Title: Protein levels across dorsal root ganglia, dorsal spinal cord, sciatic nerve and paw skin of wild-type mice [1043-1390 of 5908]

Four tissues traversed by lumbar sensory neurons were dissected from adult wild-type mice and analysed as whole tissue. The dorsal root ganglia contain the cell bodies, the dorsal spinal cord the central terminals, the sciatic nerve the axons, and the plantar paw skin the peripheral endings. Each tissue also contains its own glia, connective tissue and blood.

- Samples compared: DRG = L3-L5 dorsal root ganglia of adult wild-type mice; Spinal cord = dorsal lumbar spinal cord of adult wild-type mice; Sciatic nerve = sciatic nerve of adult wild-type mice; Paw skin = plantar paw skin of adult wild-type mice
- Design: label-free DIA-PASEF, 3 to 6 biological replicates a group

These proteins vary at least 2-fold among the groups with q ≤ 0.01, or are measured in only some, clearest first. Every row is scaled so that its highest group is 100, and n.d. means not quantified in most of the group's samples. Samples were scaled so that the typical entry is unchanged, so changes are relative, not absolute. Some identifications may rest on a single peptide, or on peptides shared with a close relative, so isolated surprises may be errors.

Gene	Accession	Description	DRG	Spinal cord	Sciatic nerve	Paw skin
Fn3k	Q9ER35	Fructosamine-3-kinase	16	100	37	n.d.
Ace	P09470	Angiotensin-converting enzyme	11	11	60	100
Pip4k2b	Q80XI4	Phosphatidylinositol 5-phosphate 4-kinase type-2 beta	42	100	45	14
Ghitm	Q91VC9	Growth hormone-inducible transmembrane protein	100	96	35	14
Cisd3	B1AR13	CDGSH iron-sulfur domain-containing protein 3, mitochondrial	59	100	19	10
Mlf2	Q99KX1	Myeloid leukemia factor 2	35	100	14	84
Rrm1	P07742	Ribonucleoside-diphosphate reductase large subunit	16	11	22	100
Arpc1a	Q9R0Q6	Actin-related protein 2/3 complex subunit 1A	17	100	30	41
Fkbp9	Q9Z247	Peptidyl-prolyl cis-trans isomerase FKBP9	36	14	53	100
Ehhadh	Q9DBM2	Peroxisomal bifunctional enzyme	100	13	66	33
Actn3	O88990	Alpha-actinin-3	<1	3	100	39
Hlcs	Q920N2	Biotin--protein ligase	36	76	100	12
Cdk5	P49615	Cyclin-dependent kinase 5	43	100	87	16
Rpl35a	O55142	Large ribosomal subunit protein eL33	80	25	16	100
Cd82	P40237	CD82 antigen	31	100	67	11
Gdap1	O88741	Ganglioside-induced differentiation-associated protein 1	35	100	15	n.d.
Fam210a	Q8BGY7	Protein FAM210A	32	100	11	n.d.
Kcnc1	P15388	Voltage-gated potassium channel KCNC1	10	100	n.d.	n.d.
Zfpl1	Q9DB43	Zinc finger protein-like 1	67	100	12	44
Sirpa	P97797	Tyrosine-protein phosphatase non-receptor type substrate 1	18	100	45	15
Dkc1	Q9ESX5	H/ACA ribonucleoprotein complex subunit DKC1	59	67	17	100
Tubb2b	Q9CWF2	Tubulin beta-2B chain	51	97	100	4
Cyfip2	Q5SQX6	Cytoplasmic FMR1-interacting protein 2	40	100	38	16
Ndufs7	Q9DC70	NADH dehydrogenase [ubiquinone] iron-sulfur protein 7, mitochondrial	51	100	13	19
Arhgap23	Q69ZH9	Rho GTPase-activating protein 23	28	100	28	16
Trim2	Q9ESN6	Tripartite motif-containing protein 2	66	100	35	16
Pld4	Q8BG07	5'-3' exonuclease PLD4	16	12	100	37
Mical3	Q8CJ19	[F-actin]-monooxygenase MICAL3	19	100	93	29
Ret	P35546	Proto-oncogene tyrosine-protein kinase receptor Ret	100	16	23	n.d.
Tcaf2	Q921K8	TRPM8 channel-associated factor 2	5	n.d.	n.d.	100
Thnsl1	Q8BH55	Threonine synthase-like 1	18	100	16	n.d.
Pus7	Q91VU7	Pseudouridylate synthase 7 homolog	15	12	14	100
Pde2a	Q922S4	cGMP-dependent 3',5'-cyclic phosphodiesterase	12	57	25	100
Elp1	Q7TT37	Elongator complex protein 1	43	100	19	48
Plekhf1	Q3TB82	Pleckstrin homology domain-containing family F member 1	12	11	47	100
Gaa	P70699	Lysosomal alpha-glucosidase	100	48	26	18
Dtd1	Q9DD18	D-aminoacyl-tRNA deacylase 1	31	100	34	10
Tmem165	P52875	Putative divalent cation/proton antiporter TMEM165	60	17	10	100
Dnajb2/Dnajb6	Q9QYI5	DnaJ homolog subfamily B member 2	100	43	15	5
Cyria/Cyrib	Q8BHZ0	CYFIP-related Rac1 interactor A	26	100	64	17
Lrch3	Q8BVU0	DISP complex protein LRCH3	90	16	100	51
Gucy1b1	O54865	Guanylate cyclase soluble subunit beta-1	28	100	39	16
Cers4	Q9D6J1	Ceramide synthase 4	21	5	n.d.	100
Rpl7l1	Q9D8M4	Large ribosomal subunit protein uL30-like 1	22	7	23	100
Gclc	P97494	Glutamate--cysteine ligase catalytic subunit	30	100	40	16
Yes1	Q04736	Tyrosine-protein kinase Yes	36	36	100	14
Plxnb2	B2RXS4	Plexin-B2	41	19	100	69
Rnmt	Q9D0L8	mRNA cap guanine-N(7) methyltransferase	100	61	18	62
Slc1a4	O35874	Neutral amino acid transporter A	45	100	n.d.	10
Nasp	Q99MD9	Nuclear autoantigenic sperm protein	13	7	n.d.	100
Rbm28	Q8CGC6	RNA-binding protein 28	15	11	n.d.	100
Rbp1	Q00915	Retinol-binding protein 1	30	16	100	10
Gk	Q64516	Glycerol kinase	38	100	18	24
Atp5f1e	P56382	ATP synthase F(1) complex subunit epsilon, mitochondrial	33	100	18	13
Cgnl1	Q6AW69	Cingulin-like protein 1	90	14	100	25
Scfd1	Q8BRF7	Sec1 family domain-containing protein 1	26	100	25	22
Pclo	Q9QYX7	Protein piccolo	12	100	7	n.d.
Dhdh	Q9DBB8	Trans-1,2-dihydrobenzene-1,2-diol dehydrogenase	39	21	100	13
Snx30	Q8CE50	Sorting nexin-30	11	100	26	n.d.
Hspe1	Q64433	10 kDa heat shock protein, mitochondrial	37	100	40	14
Gpx1	P11352	Glutathione peroxidase 1	23	16	55	100
Lipe	P54310	Hormone-sensitive lipase	13	20	100	87
Ndufb8	Q9D6J5	NADH dehydrogenase [ubiquinone] 1 beta subcomplex subunit 8, mitochondrial	30	100	17	11
Purg	Q8R4E6	Purine-rich element-binding protein gamma	100	12	n.d.	n.d.
Pdcd4	Q61823	Programmed cell death protein 4	41	16	30	100
Afap1	Q80YS6	Actin filament-associated protein 1	28	14	100	14
Ncoa5	Q91W39	Nuclear receptor coactivator 5	44	18	74	100
Lars1	Q8BMJ2	Leucine--tRNA ligase, cytoplasmic	100	35	19	37
S100a9	P31725	Protein S100-A9	50	2	10	100
Ctbs	Q8R242	Di-N-acetylchitobiase	20	13	100	n.d.
Pgm2	Q7TSV4	Phosphopentomutase	25	17	49	100
Got1	P05201	Aspartate aminotransferase, cytoplasmic	26	100	66	17
Dyrk1a	Q61214	Dual specificity tyrosine-phosphorylation-regulated kinase 1A	15	100	17	61
Snta1	Q61234	Alpha-1-syntrophin	29	25	100	14
Msrb2	Q78J03	Methionine-R-sulfoxide reductase B2, mitochondrial	68	100	18	n.d.
Sorbs3	Q9R1Z8	Vinexin	45	18	100	68
Slc25a5	P51881	ADP/ATP translocase 2	30	100	18	43
Kpna2	P52293	Importin subunit alpha-1	41	17	43	100
Mrpl48	Q8JZS9	Large ribosomal subunit protein mL48	100	29	11	27
Dnm1/Dnm2/Dnm3	P39053	Dynamin-1	24	100	26	15
Wfs1	P56695	Wolframin	100	48	58	15
Dnm3	Q8BZ98	Dynamin-3	53	100	56	14
Rpl11	Q9CXW4	Large ribosomal subunit protein uL5	93	31	20	100
Atrx	Q61687	Transcriptional regulator ATRX	100	41	18	43
Rnf14	Q9JI90	E3 ubiquitin-protein ligase RNF14	79	100	72	17
Marchf5	Q3KNM2	E3 ubiquitin-protein ligase MARCHF5	51	74	15	100
Sacs	Q9JLC8	Sacsin	75	100	19	n.d.
Vamp1	Q62442	Vesicle-associated membrane protein 1	9	100	10	19
Slc6a17	Q8BJI1	Sodium-dependent neutral amino acid transporter SLC6A17	13	100	n.d.	n.d.
Gpx7	Q99LJ6	Glutathione peroxidase 7	34	12	56	100
Hk1	P17710	Hexokinase-1	39	100	32	18
Adam23	Q9R1V7	Disintegrin and metalloproteinase domain-containing protein 23	13	100	34	n.d.
Acsl5	Q8JZR0	Long-chain-fatty-acid--CoA ligase 5	41	15	26	100
RtcA	Q9D7H3	RNA 3'-terminal phosphate cyclase	100	42	84	16
Plin1	Q8CGN5	Perilipin-1	4	n.d.	100	24
Phyhipl	Q8BGT8	Phytanoyl-CoA hydroxylase-interacting protein-like	22	100	98	n.d.
Rpl3	P27659	Large ribosomal subunit protein uL3	100	31	21	64
Ckm	P07310	Creatine kinase M-type	10	3	100	88
Hnrnpab	Q99020	Heterogeneous nuclear ribonucleoprotein A/B	40	19	18	100
Cd36	Q08857	Platelet glycoprotein 4	4	n.d.	100	17
Dstn	Q9R0P5	Destrin	17	50	21	100
Nde1/Ndel1	Q9CZA6	Nuclear distribution protein nudE homolog 1	23	27	100	13
Actn4	P57780	Alpha-actinin-4	29	16	48	100
Acot13	Q9CQR4	Acyl-coenzyme A thioesterase 13	29	100	29	14
Aak1	Q3UHJ0	AP2-associated protein kinase 1	41	100	72	18
Actbl2	Q8BFZ3	Beta-actin-like protein 2	63	64	100	15
Atp5pf	P97450	ATP synthase peripheral stalk subunit F6, mitochondrial	100	69	19	13
Rpl4	Q9D8E6	Large ribosomal subunit protein uL4	83	38	14	100
Cacna2d3	Q9Z1L5	Voltage-dependent calcium channel subunit alpha-2/delta-3	11	100	n.d.	n.d.
Irf6	P97431	Interferon regulatory factor 6	3	n.d.	n.d.	100
Eif4g1	Q6NZJ6	Eukaryotic translation initiation factor 4 gamma 1	53	19	27	100
Thrap3	Q569Z6	Thyroid hormone receptor-associated protein 3	36	18	22	100
Nptx2	O70340	Neuronal pentraxin-2	21	10	100	n.d.
Xpo5	Q924C1	Exportin-5	100	35	20	70
Serpinb5	P70124	Serpin B5	n.d.	n.d.	<1	100
Ppp2r1b	Q7TNP2	Serine/threonine-protein phosphatase 2A 65 kDa regulatory subunit A beta isoform	15	16	38	100
Homer2	Q9QWW1	Homer protein homolog 2	12	25	21	100
Atp6v1d	P57746	V-type proton ATPase subunit D	21	100	20	69
Mapk3	Q63844	Mitogen-activated protein kinase 3	43	26	100	17
Tnr	Q8BYI9	Tenascin-R	15	100	9	14
Lad1	P57016	Ladinin-1	n.d.	n.d.	7	100
Nmral1	Q8K2T1	NmrA-like family domain-containing protein 1	16	100	18	22
Ndn	P25233	Necdin	100	9	n.d.	n.d.
Fus	P56959	RNA-binding protein FUS	100	46	20	69
Paf1	Q8K2T8	RNA polymerase II-associated factor 1 homolog	25	100	15	35
Helz	Q6DFV5	Probable helicase with zinc finger domain	3	3	91	100
Rps11	P62281	Small ribosomal subunit protein uS17	100	32	16	66
Dera	Q91YP3	Deoxyribose-phosphate aldolase	16	12	38	100
Susd2	Q9DBX3	Sushi domain-containing protein 2	36	43	100	14
Tbc1d4	Q8BYJ6	TBC1 domain family member 4	100	57	82	17
Septin5	Q9Z2Q6	Septin-5	29	100	20	44
Ctnnd1	P30999	Catenin delta-1	40	19	100	76
Mier1	Q5UAK0	Mesoderm induction early response protein 1	6	n.d.	12	100
Bcs1l	Q9CZP5	Mitochondrial chaperone BCS1	33	100	25	14
Abcb7	Q61102	Iron-sulfur clusters transporter ABCB7, mitochondrial	24	100	17	16
Wdr81	Q5ND34	WD repeat-containing protein 81	56	23	100	14
Rps7	P62082	Small ribosomal subunit protein eS7	100	40	15	62
Lnpep	Q8C129	Leucyl-cystinyl aminopeptidase	100	24	20	36
Tst	P52196	Thiosulfate sulfurtransferase	15	100	30	24
Mrpl23	O35972	Large ribosomal subunit protein uL23m	35	100	17	21
Snrnp200	Q6P4T2	U5 small nuclear ribonucleoprotein 200 kDa helicase	28	100	22	77
Ppp3ca	P63328	Protein phosphatase 3 catalytic subunit alpha	39	100	58	19
Islr	Q6GU68	Immunoglobulin superfamily containing leucine-rich repeat protein	51	n.d.	100	9
Pcyt2	Q922E4	Ethanolamine-phosphate cytidylyltransferase	31	91	100	20
Radil	Q69Z89	Ras-associating and dilute domain-containing protein	15	14	100	17
Stmn1	P54227	Stathmin	50	43	100	14
Ttc5	Q99LG4	Tetratricopeptide repeat protein 5	100	20	51	22
Rps4x	P62702	Small ribosomal subunit protein eS4	82	25	20	100
Acot11	Q8VHQ9	Acyl-coenzyme A thioesterase 11	18	100	18	n.d.
Pmm1	O35621	Phosphomannomutase 1	51	59	100	15
Snrpd1	P62315	Small nuclear ribonucleoprotein Sm D1	43	34	13	100
Plcl2	Q8K394	Inactive phospholipase C-like protein 2	10	100	n.d.	n.d.
Tapbp	Q9R233	Tapasin	100	12	79	71
Iffo1	Q8BXL9	Non-homologous end joining factor IFFO1	34	17	100	n.d.
Cox4i1	P19783	Cytochrome c oxidase subunit 4 isoform 1, mitochondrial	35	100	29	14
Gpt	Q8QZR5	Alanine aminotransferase 1	15	90	87	100
Rps16	P14131	Small ribosomal subunit protein uS9	100	26	20	91
Hebp1	Q9R257	Heme-binding protein 1	18	100	21	21
Mtnd2	Mtnd2		60	100	17	14
Mtmr12	Q80TA6	Myotubularin-related protein 12	21	18	74	100
Anxa11	P97384	Annexin A11	48	20	100	99
Stxbp5	Q8K400	Syntaxin-binding protein 5	17	100	29	16
Sphk1	Q8CI15	Sphingosine kinase 1	11	14	n.d.	100
Gm2a	Q60648	Ganglioside GM2 activator	33	18	52	100
Ndufa3	Q9CQ91	NADH dehydrogenase [ubiquinone] 1 alpha subcomplex subunit 3	10	100	8	19
Chd8	Q09XV5	Chromodomain-helicase-DNA-binding protein 8	10	9	n.d.	100
Prkag2	Q91WG5	5'-AMP-activated protein kinase subunit gamma-2	100	67	68	15
Dnajc6	Q80TZ3	Auxilin	29	100	19	n.d.
Sucla2	Q9Z2I9	Succinate--CoA ligase [ADP-forming] subunit beta, mitochondrial	35	100	40	15
Gls	D3Z7P3	Glutaminase kidney isoform, mitochondrial	100	95	35	18
Gnpat	P98192	Dihydroxyacetone phosphate acyltransferase	71	100	32	15
Thoc7	Q7TMY4	THO complex subunit 7 homolog	100	9	14	37
Vim	P20152	Vimentin	53	14	100	58
Braf	P28028	Serine/threonine-protein kinase B-raf	16	40	23	100
Ryr2	E9Q401	Ryanodine receptor 2	59	100	16	n.d.
Mtmr2	Q9Z2D1	Phosphatidylinositol-3,5-bisphosphate 3-phosphatase MTMR2	63	100	76	18
Pam	P97467	Peptidyl-glycine alpha-amidating monooxygenase	21	100	27	19
Ap2b1	Q9DBG3	AP-2 complex subunit beta	44	100	58	19
Vtn	P29788	Vitronectin	49	14	100	92
Add1	Q9QYC0	Alpha-adducin	39	100	68	18
Prune1	Q8BIW1	Exopolyphosphatase PRUNE1	63	100	72	18
Serpina3k	P07759	Serine protease inhibitor A3K	23	7	100	57
Hspb1	P14602	Heat shock protein beta-1	43	17	83	100
Znf830	Q8R1N0	Zinc finger protein 830	20	41	6	100
Rab3gap2	Q8BMG7	Rab3 GTPase-activating protein non-catalytic subunit	28	100	52	22
Rps15a	P62245	Small ribosomal subunit protein uS8	74	22	14	100
Mtr	A6H5Y3	Methionine synthase	60	68	100	16
Fdft1	P53798	Squalene synthase	91	100	15	45
Nrdc	Q8BHG1	Nardilysin	30	17	24	100
Fam120c	Q8C3F2	Constitutive coactivator of PPAR-gamma-like protein 2	100	93	47	20
Ankrd52	Q8BTI7	Serine/threonine-protein phosphatase 6 regulatory ankyrin repeat subunit C	100	8	n.d.	n.d.
Col3a1	P08121	Collagen alpha-1(III) chain	15	n.d.	9	100
Atp6v1f	Q9D1K2	V-type proton ATPase subunit F	23	100	26	14
Vamp8	O70404	Vesicle-associated membrane protein 8	40	12	45	100
Rfc3	Q8R323	Replication factor C subunit 3	28	11	23	100
Swap70	Q6A028	Switch-associated protein 70	48	17	100	28
Gca	Q8VC88	Grancalcin	41	26	100	10
Elovl4	Q9EQC4	Very long chain fatty acid elongase 4	7	8	n.d.	100
Exog	Q8C163	Nuclease EXOG, mitochondrial	24	100	16	15
Atp5pd	Q9DCX2	ATP synthase peripheral stalk subunit d, mitochondrial	26	100	27	14
Ighg	P01863	Ig gamma-2A chain C region, A allele	23	3	100	26
Ppp1r37	Q8BKR5	Protein phosphatase 1 regulatory subunit 37	15	9	n.d.	100
Hpcal1	P62748	Hippocalcin-like protein 1	48	100	59	18
Akr1b7/Akr1b8	P21300	Aldo-keto reductase family 1 member B7	19	13	100	28
Itprid2	Q922B9	Protein ITPRID2	42	18	100	84
Gphn	Q8BUV3	Gephyrin	56	100	22	25
Tsc22d1	P62500	TSC22 domain family protein 1	100	15	13	n.d.
Aldh16a1	Q571I9	Aldehyde dehydrogenase family 16 member A1	24	17	40	100
Apoh	Q01339	Beta-2-glycoprotein 1	41	10	100	37
Cemip2	Q5FWI3	Cell surface hyaluronidase	66	17	100	23
Ylpm1	Q9R0I7	YLP motif-containing protein 1	100	46	18	39
Nfat5	Q9WV30	Nuclear factor of activated T-cells 5	20	13	n.d.	100
Capn5	O08688	Calpain-5	42	33	100	18
Naalad2	Q9CZR2	N-acetylated-alpha-linked acidic dipeptidase 2	18	n.d.	100	13
Mtco2	P00405	Cytochrome c oxidase subunit 2	26	100	16	18
Uqcrfs1	Q9CR68	Cytochrome b-c1 complex subunit Rieske, mitochondrial	31	100	26	15
Mtx2	O88441	Metaxin-2	55	100	19	38
Ubr5	Q80TP3	E3 ubiquitin-protein ligase UBR5	95	21	18	100
Scn1b	P97952	Sodium channel regulatory subunit beta-1	9	100	n.d.	n.d.
Ighm	P01872	Immunoglobulin heavy constant mu	10	5	100	49
Trim36	Q80WG7	E3 ubiquitin-protein ligase Trim36	100	19	19	n.d.
Rps23	P62267	Small ribosomal subunit protein uS12	100	19	16	63
Prpf40a	Q9R1C7	Pre-mRNA-processing factor 40 homolog A	41	17	28	100
Trarg1	Q8C838	Trafficking regulator of GLUT4 1	100	19	28	15
Hmgb1	P63158	High mobility group protein B1	38	16	29	100
Ptk2	P34152	Focal adhesion kinase 1	100	83	27	19
Upf1	Q9EPU0	Regulator of nonsense transcripts 1	100	77	25	92
Dhodh	O35435	Dihydroorotate dehydrogenase (quinone), mitochondrial	20	45	100	21
Nt5c3a	Q9D020	Cytosolic 5'-nucleotidase 3A	30	18	100	88
Ptbp1/Ptbp3	P17225	Polypyrimidine tract-binding protein 1	41	16	28	100
Arhgap5	P97393	Rho GTPase-activating protein 5	28	100	41	18
Ccser2	Q3UHI0	Serine-rich coiled-coil domain-containing protein 2	41	13	100	n.d.
Mug1	P28665	Murinoglobulin-1	37	8	100	26
Rpl36a	P83882	Large ribosomal subunit protein eL42	100	24	15	66
Ndufs5	Q99LY9	NADH dehydrogenase [ubiquinone] iron-sulfur protein 5	33	100	14	14
Rab28	Q99KL7	Ras-related protein Rab-28	25	49	100	11
Setd3	Q91WC0	Actin-histidine N-methyltransferase	100	29	17	23
Acap2	Q6ZQK5	Arf-GAP with coiled-coil, ANK repeat and PH domain-containing protein 2	18	47	40	100
Erg28	Q9ERY9	Ergosterol biosynthetic protein 28 homolog	40	11	100	n.d.
Tppp3	Q9CRB6	Tubulin polymerization-promoting protein family member 3	43	49	100	14
Fam177a1	Q8BR63	Protein FAM177A1	28	100	66	17
Sdhc	Q9CZB0	Succinate dehydrogenase cytochrome b560 subunit, mitochondrial	51	100	12	22
Pa2g4	P50580	Proliferation-associated protein 2G4	46	21	21	100
Igf2r	Q07113	Cation-independent mannose-6-phosphate receptor	100	20	33	37
L1cam	P11627	Neural cell adhesion molecule L1	54	100	59	16
Ndufa12	Q7TMF3	NADH dehydrogenase [ubiquinone] 1 alpha subcomplex subunit 12	34	100	31	14
Gba	Gba		19	13	12	100
Lpin1	Q91ZP3	Phosphatidate phosphatase LPIN1	100	55	59	17
Tpp2	Q64514	Tripeptidyl-peptidase 2	100	48	21	30
Gpaa1	Q9WTK3	GPI-anchor transamidase component GPAA1	100	54	19	84
Mgat2	Q921V5	Alpha-1,6-mannosyl-glycoprotein 2-beta-N-acetylglucosaminyltransferase	52	12	17	100
Herc2	Q4U2R1	E3 ubiquitin-protein ligase HERC2	100	53	83	14
Cd34	Q64314	Hematopoietic progenitor cell antigen CD34	40	12	100	85
Cd55	Q61475	Complement decay-accelerating factor, GPI-anchored	46	14	100	27
Fn1	P11276	Fibronectin	44	21	100	79
Asap2	Q7SIG6	Arf-GAP with SH3 domain, ANK repeat and PH domain-containing protein 2	23	100	49	16
Sptlc2	P97363	Serine palmitoyltransferase 2	92	20	26	100
Uqcrq	Q9CQ69	Cytochrome b-c1 complex subunit 8	43	100	44	12
Kif3b	Q61771	Kinesin-like protein KIF3B	21	100	27	n.d.
Cds1	P98191	Phosphatidate cytidylyltransferase 1	60	100	14	51
Cstf1	Q99LC2	Cleavage stimulation factor subunit 1	100	9	n.d.	19
Atp6v1h	Q8BVE3	V-type proton ATPase subunit H	25	100	40	32
Praf2	Q9JIG8	PRA1 family protein 2	100	82	54	16
Scamp1	Q8K021	Secretory carrier-associated membrane protein 1	19	100	19	33
Ptpn11	P35235	Tyrosine-protein phosphatase non-receptor type 11	41	60	100	18
Ap1s2	Q9DB50	AP-1 complex subunit sigma-2	68	100	40	16
Nrxn1	Nrxn1		18	100	22	16
Mcm2	P97310	DNA replication licensing factor MCM2	6	n.d.	n.d.	100
Rps25	P62852	Small ribosomal subunit protein eS25	97	31	23	100
Bdh1	Q80XN0	D-beta-hydroxybutyrate dehydrogenase, mitochondrial	23	100	13	25
Cers2	Q924Z4	Ceramide synthase 2	100	59	67	11
Psmf1	Q8BHL8	Proteasome inhibitor PI31 subunit	31	22	100	16
C3	P01027	Complement C3	44	8	50	100
Prkar2b	P31324	cAMP-dependent protein kinase type II-beta regulatory subunit	72	100	70	18
Ssrp1	Q08943	FACT complex subunit SSRP1	36	20	22	100
Rcn1	Q05186	Reticulocalbin-1	66	22	100	78
Cmpk2	Q3U5Q7	UMP-CMP kinase 2, mitochondrial	95	42	100	17
Opa1	P58281	Dynamin-like GTPase OPA1, mitochondrial	58	100	35	22
Gna11	P21278	Guanine nucleotide-binding protein subunit alpha-11	42	65	100	17
Clpb	Q60649	Mitochondrial disaggregase	100	74	39	16
Apod	P51910	Apolipoprotein D	61	34	100	14
Pld1	Q9Z280	Phospholipase D1	48	66	100	18
Galnt17	Q7TT15	Polypeptide N-acetylgalactosaminyltransferase 17	100	13	n.d.	n.d.
Mfsd10	Q9D2V8	Major facilitator superfamily domain-containing protein 10	38	13	52	100
Set	Q9EQU5	Protein SET	37	42	18	100
Stk10	O55098	Serine/threonine-protein kinase 10	35	12	100	17
Pdlim3	O70209	PDZ and LIM domain protein 3	3	n.d.	52	100
Cdh5	P55284	Cadherin-5	55	100	33	17
Ttll12	Q3UDE2	Tubulin--tyrosine ligase-like protein 12	23	33	100	37
Gdi1/Gdi2	P50396	Rab GDP dissociation inhibitor alpha	39	100	62	20
Stk24	Q99KH8	Serine/threonine-protein kinase 24	34	30	21	100
Mrto4	Q9D0I8	mRNA turnover protein 4 homolog	45	26	12	100
Sparc	P07214	SPARC	31	19	100	29
Arl3	Q9WUL7	ADP-ribosylation factor-like protein 3	44	64	100	16
Comp/Thbs4	Q9R0G6	Cartilage oligomeric matrix protein	11	n.d.	72	100
B2m	P01887	Beta-2-microglobulin	36	15	100	18
Aldh7a1	Q9DBF1	Alpha-aminoadipic semialdehyde dehydrogenase	61	92	100	22
Serpinb6	Q60854	Serpin B6	41	19	100	40
Cdkn2aip	Q8BI72	CDKN2A-interacting protein	32	17	22	100
Serhl	Q9EPB5	Serine hydrolase-like protein	32	19	100	96
Rrp7a	Q9D1C9	Ribosomal RNA-processing protein 7 homolog A	13	9	n.d.	100
Dab2	P98078	Disabled homolog 2	20	12	49	100
Cox5b	P19536	Cytochrome c oxidase subunit 5B, mitochondrial	32	100	14	15
Ptgs1	P22437	Prostaglandin G/H synthase 1	12	19	60	100
Gtf2f2	Q8R0A0	General transcription factor IIF subunit 2	45	26	15	100
Faim2	Q8K097	Protein lifeguard 2	7	100	n.d.	n.d.
Iqsec3	Q3TES0	IQ motif and SEC7 domain-containing protein 3	9	100	n.d.	n.d.
Rgn	Q64374	Regucalcin	n.d.	10	n.d.	100
Ndufv2	Q9D6J6	NADH dehydrogenase [ubiquinone] flavoprotein 2, mitochondrial	34	100	29	13
Aifm3	Q3TY86	Apoptosis-inducing factor 3	8	100	9	n.d.
Golga5	Q9QYE6	Golgin subfamily A member 5	39	100	33	17
Golga1	Q9CW79	Golgin subfamily A member 1	100	29	19	54
Med23	Q80YQ2	Mediator of RNA polymerase II transcription subunit 23	81	61	8	100
Slc22a18	Slc22a18		100	10	n.d.	35
Pgam2	O70250	Phosphoglycerate mutase 2	9	4	100	46
Usp7	Q6A4J8	Ubiquitin carboxyl-terminal hydrolase 7	54	23	24	100
Mapkapk2	P49138	MAP kinase-activated protein kinase 2	31	17	100	49
Napg	Q9CWZ7	Gamma-soluble NSF attachment protein	46	100	62	20
Exosc10	P56960	Exosome complex component 10	16	14	21	100
Sema4a	Q62178	Semaphorin-4A	15	100	25	13
Usp4	P35123	Ubiquitin carboxyl-terminal hydrolase 4	21	33	29	100
Ralgapb	Q8BQZ4	Ral GTPase-activating protein subunit beta	38	100	50	22
Fam234a	Q8C0Z1	Protein FAM234A	36	20	100	38
Leng8	Q8CBY3	Leukocyte receptor cluster member 8 homolog	13	n.d.	9	100
Ndufb4	Q9CQC7	NADH dehydrogenase [ubiquinone] 1 beta subcomplex subunit 4	34	100	37	11
Vdac3	Q60931	Non-selective voltage-gated ion channel VDAC3	28	100	16	18
Rps27l	Q6ZWY3	Small ribosomal subunit protein eS27-like	100	18	28	56
Pgp	Q8CHP8	Glycerol-3-phosphate phosphatase	38	100	95	21
Sord	Q64442	Sorbitol dehydrogenase	29	33	100	21
Tacc1	Q6Y685	Transforming acidic coiled-coil-containing protein 1	42	27	100	22
Smoc2	Q8CD91	SPARC-related modular calcium-binding protein 2	10	n.d.	100	n.d.
Blmh	Q8R016	Bleomycin hydrolase	20	28	25	100
Gsto1	O09131	Glutathione S-transferase omega-1	17	18	26	100
Hat1	Q8BY71	Histone acetyltransferase type B catalytic subunit	9	12	n.d.	100
Dnaja1	P63037	DnaJ homolog subfamily A member 1	100	51	66	19
Yme1l1	O88967	ATP-dependent zinc metalloprotease YME1L1	18	23	18	100
Ca2	P00920	Carbonic anhydrase 2	12	100	17	9
Degs1	O09005	Sphingolipid delta(4)-desaturase DES1	27	13	15	100
Slc25a46	Q9CQS4	Mitochondrial outer membrane protein SLC25A46	41	100	n.d.	12
Grb14	Q9JLM9	Growth factor receptor-bound protein 14	61	100	18	n.d.
Rplp0	P14869	Large ribosomal subunit protein uL10	81	23	24	100
Atp5pb	Q9CQQ7	ATP synthase peripheral stalk subunit b, mitochondrial	39	100	35	15
Gnaq	P21279	Guanine nucleotide-binding protein G(q) subunit alpha	49	76	100	17
Spart	Q8R1X6	Spartin	43	43	100	20
Cux1	Cux1		100	n.d.	15	14
Rpl36	P47964	Large ribosomal subunit protein eL36	57	27	10	100
Cd200	O54901	OX-2 membrane glycoprotein	76	100	66	17
Fga	E9PV24	Fibrinogen alpha chain	46	10	100	48